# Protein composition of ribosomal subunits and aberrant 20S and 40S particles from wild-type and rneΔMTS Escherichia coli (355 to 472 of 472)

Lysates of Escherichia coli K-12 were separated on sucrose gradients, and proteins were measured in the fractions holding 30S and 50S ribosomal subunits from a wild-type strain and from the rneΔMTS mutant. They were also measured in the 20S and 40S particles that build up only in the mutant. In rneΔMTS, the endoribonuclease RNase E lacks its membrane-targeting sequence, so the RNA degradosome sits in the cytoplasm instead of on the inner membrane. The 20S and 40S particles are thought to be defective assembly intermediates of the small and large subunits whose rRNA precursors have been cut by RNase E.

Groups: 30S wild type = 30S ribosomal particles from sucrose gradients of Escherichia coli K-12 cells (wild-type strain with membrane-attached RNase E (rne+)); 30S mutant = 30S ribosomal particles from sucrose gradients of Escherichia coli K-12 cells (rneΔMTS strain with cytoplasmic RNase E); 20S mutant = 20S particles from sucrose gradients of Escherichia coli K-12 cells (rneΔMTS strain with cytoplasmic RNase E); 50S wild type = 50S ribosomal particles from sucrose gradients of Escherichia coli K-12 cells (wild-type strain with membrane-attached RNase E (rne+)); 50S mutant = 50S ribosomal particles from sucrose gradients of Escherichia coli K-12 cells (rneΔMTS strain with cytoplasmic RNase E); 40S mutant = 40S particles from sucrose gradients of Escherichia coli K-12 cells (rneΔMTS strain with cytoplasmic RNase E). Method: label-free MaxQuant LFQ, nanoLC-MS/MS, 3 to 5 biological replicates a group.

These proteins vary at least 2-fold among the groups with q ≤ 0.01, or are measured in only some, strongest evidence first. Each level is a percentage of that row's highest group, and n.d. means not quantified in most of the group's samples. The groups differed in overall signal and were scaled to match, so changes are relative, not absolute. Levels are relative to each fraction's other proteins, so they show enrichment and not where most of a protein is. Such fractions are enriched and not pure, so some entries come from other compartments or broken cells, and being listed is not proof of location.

gene	protein	30S wild type	30S mutant	20S mutant	50S wild type	50S mutant	40S mutant
ydbK	Probable pyruvate-flavodoxin oxidoreductase	42	64	28	74	100	77
lpxT	Lipid A 1-diphosphate synthase	52	50	29	100	98	93
speA	Biosynthetic arginine decarboxylase	65	100	98	32	38	49
chrR	Quinone reductase	26	45	100	n.d.	n.d.	39
pmbA	Metalloprotease PmbA	73	47	100	38	30	36
hldE	Bifunctional protein HldE	73	56	100	40	32	43
gnd	6-phosphogluconate dehydrogenase, decarboxylating	67	67	100	43	31	55
yeiP	Elongation factor P-like protein	84	40	100	40	32	53
thyA	Thymidylate synthase	37	32	78	100	n.d.	28
proP	Proline/betaine transporter	35	44	30	47	80	100
sspA	Stringent starvation protein A	73	74	100	40	29	51
def	Peptide deformylase	89	59	100	24	n.d.	n.d.
manY	PTS system mannose-specific EIIC component	46	36	30	100	94	56
manX	PTS system mannose-specific EIIAB component	31	56	31	64	100	75
pqiC	Intermembrane transport lipoprotein PqiC	44	36	33	83	100	57
sucD	Succinate--CoA ligase [ADP-forming] subunit alpha	70	71	100	36	28	49
aspS	Aspartate--tRNA ligase	65	88	100	40	31	69
rsxC	Ion-translocating oxidoreductase complex subunit C	32	31	24	100	61	43
cysJ	Sulfite reductase [NADPH] flavoprotein alpha-component	100	74	24	36	49	35
yghJ	Putative lipoprotein AcfD homolog	41	36	25	100	66	42
yjdM	Protein YjdM	38	41	100	27	24	34
glpQ	Glycerophosphodiester phosphodiesterase, periplasmic	45	78	100	25	32	56
purC	Phosphoribosylaminoimidazole-succinocarboxamide synthase	95	56	100	n.d.	n.d.	26
icd	Isocitrate dehydrogenase [NADP]	69	74	100	39	33	44
iadA	Isoaspartyl dipeptidase	92	72	100	27	28	54
potD	Spermidine/putrescine-binding periplasmic protein	63	43	100	33	29	43
rsmE	Ribosomal RNA small subunit methyltransferase E	72	48	100	43	n.d.	29
tcyJ	L-cystine-binding protein TcyJ	100	82	83	n.d.	25	62
argS	Arginine--tRNA ligase	88	71	100	42	30	61
hemB	Delta-aminolevulinic acid dehydratase	80	90	100	30	37	69
ygiM	Uncharacterized protein YgiM	59	34	26	100	80	48
eda	KHG/KDPG aldolase	67	57	100	42	32	56
hchA	Protein/nucleic acid deglycase 1	100	56	76	40	28	66
ybcJ	Putative RNA-binding protein YbcJ	58	35	100	n.d.	n.d.	26
ppa	Inorganic pyrophosphatase	100	40	91	41	30	45
gapA	Glyceraldehyde-3-phosphate dehydrogenase A	55	77	100	33	36	60
orn	Oligoribonuclease	100	34	71	n.d.	n.d.	33
cysK	Cysteine synthase A	78	79	100	48	36	64
ycaO	Ribosomal protein S12 methylthiotransferase accessory factor YcaO	64	100	87	28	32	50
pykF	Pyruvate kinase I	87	83	100	46	37	59
leuS	Leucine--tRNA ligase	67	84	100	39	37	55
htpG	Chaperone protein HtpG	63	61	100	31	31	53
eptC	Phosphoethanolamine transferase EptC	61	40	34	100	79	66
yceB	Uncharacterized lipoprotein YceB	46	51	30	55	100	60
fbaA	Fructose-bisphosphate aldolase class 2	72	62	100	49	29	44
rcsF	Outer membrane lipoprotein RcsF	47	49	32	100	97	83
rlmN	Dual-specificity RNA methyltransferase RlmN	38	45	45	95	100	57
gltX	Glutamate--tRNA ligase	75	85	100	48	33	56
lpoA	Penicillin-binding protein activator LpoA	43	37	33	100	95	58
hslJ	Heat shock protein HslJ	44	37	30	91	100	66
sucC	Succinate--CoA ligase [ADP-forming] subunit beta	72	100	95	41	32	56
fklB	FKBP-type 22 kDa peptidyl-prolyl cis-trans isomerase	100	60	100	38	30	41
clpP	ATP-dependent Clp protease proteolytic subunit	77	97	100	35	28	54
yegH	UPF0053 protein YegH	31	100	31	43	90	79
ileS	Isoleucine--tRNA ligase	70	83	100	42	34	60
valS	Valine--tRNA ligase	72	89	100	39	37	61
speE	Polyamine aminopropyltransferase	79	59	100	65	51	33
tpx	Thiol peroxidase	97	72	100	40	33	40
fabF	3-oxoacyl-[acyl-carrier-protein] synthase 2	60	80	100	38	30	67
acrA	Multidrug efflux pump subunit AcrA	51	42	33	100	88	56
dnaJ	Chaperone protein DnaJ	38	40	36	100	85	47
rraA	Regulator of ribonuclease activity A	100	86	100	n.d.	40	31
wbbI	Beta-1,6-galactofuranosyltransferase WbbI	35	41	30	100	60	53
aspC	Aspartate aminotransferase	80	70	100	36	30	50
rpoA	DNA-directed RNA polymerase subunit alpha	67	100	68	32	53	81
mdoG	Glucans biosynthesis protein G	69	88	100	43	37	59
gmk	Guanylate kinase	89	67	100	61	34	53
dcrB	Inner membrane lipoprotein DcrB	45	37	33	87	100	59
mnmG	tRNA uridine 5-carboxymethylaminomethyl modification enzyme MnmG	81	59	100	35	38	38
ygjP	UTP pyrophosphatase	n.d.	n.d.	30	100	99	n.d.
serC	Phosphoserine aminotransferase	65	47	100	30	n.d.	43
oppA	Periplasmic oligopeptide-binding protein OppA	75	61	100	39	35	48
tktB	Transketolase 2	84	85	100	35	45	64
narL	Nitrate/nitrite response regulator protein NarL	56	41	100	n.d.	31	39
glf	UDP-galactopyranose mutase	67	70	100	48	32	68
lolC	Lipoprotein-releasing system transmembrane protein LolC	38	68	43	79	100	93
cdd	Cytidine deaminase	15	35	100	n.d.	27	50
murE	UDP-N-acetylmuramoyl-L-alanyl-D-glutamate--2,6-diaminopimelate ligase	78	48	100	45	35	56
pstB	Phosphate import ATP-binding protein PstB	47	40	40	95	100	70
xthA	Exodeoxyribonuclease III	62	47	100	n.d.	34	43
ackA	Acetate kinase	73	71	100	39	37	58
pheT	Phenylalanine--tRNA ligase beta subunit	68	100	96	39	42	65
yebO	Uncharacterized protein YebO	78	49	38	100	100	85
dnaK	Chaperone protein DnaK	92	83	100	43	44	66
msbA	ATP-dependent lipid A-core flippase	38	45	34	100	67	56
fdhE	Protein FdhE	69	35	100	n.d.	34	56
alaS	Alanine--tRNA ligase	73	81	100	46	40	64
purB	Adenylosuccinate lyase	100	64	95	39	36	51
emrA	Multidrug export protein EmrA	41	60	43	69	100	81
prfC	Peptide chain release factor RF3	59	55	100	57	33	34
pfkA	ATP-dependent 6-phosphofructokinase isozyme 1	57	76	100	42	39	48
elyC	Envelope biogenesis factor ElyC	48	46	39	85	100	72
mltB	Membrane-bound lytic murein transglycosylase B	62	76	34	100	92	80
paeA	Polyamine export protein	39	53	42	69	100	77
ybhG	UPF0194 membrane protein YbhG	45	56	41	91	100	65
metG	Methionine--tRNA ligase	74	89	100	41	37	73
glyS	Glycine--tRNA ligase beta subunit	99	89	100	62	42	66
maeB	NADP-dependent malic enzyme	68	79	100	43	57	71
rodZ	Cytoskeleton protein RodZ	51	57	43	100	100	74
hemC	Porphobilinogen deaminase	n.d.	n.d.	46	n.d.	n.d.	100
yicH	AsmA family protein YicH	42	49	48	64	94	100
lepB	Signal peptidase I	53	58	40	93	100	62
murG	UDP-N-acetylglucosamine--N-acetylmuramyl-(pentapeptide) pyrophosphoryl-undecaprenol N-acetylglucosamine transferase	42	51	50	76	100	69
glyQ	Glycine--tRNA ligase alpha subunit	85	71	100	48	46	53
murA	UDP-N-acetylglucosamine 1-carboxyvinyltransferase	93	77	100	64	41	58
lolB	Outer-membrane lipoprotein LolB	58	43	42	100	94	60
sdaB	L-serine dehydratase 2	49	75	100	45	51	49
trpS	Tryptophan--tRNA ligase	64	83	100	50	42	47
menB	1,4-dihydroxy-2-naphthoyl-CoA synthase	45	100	95	n.d.	n.d.	55
gyrA	DNA gyrase subunit A	69	93	100	50	52	75
pheS	Phenylalanine--tRNA ligase alpha subunit	97	100	98	48	56	70
ptsH	Phosphocarrier protein HPr	28	99	33	n.d.	n.d.	100
uup	ATP-binding protein Uup	71	66	57	n.d.	100	53
trhP	tRNA hydroxylation protein P	43	74	62	n.d.	100	70
waaA	3-deoxy-D-manno-octulosonic acid transferase	66	n.d.	100	n.d.	82	67
fmt	Methionyl-tRNA formyltransferase	76	83	100	n.d.	76	94
galR	HTH-type transcriptional regulator GalR	97	n.d.	100	n.d.	n.d.	n.d.
folB	Dihydroneopterin aldolase	n.d.	n.d.	100	n.d.	n.d.	n.d.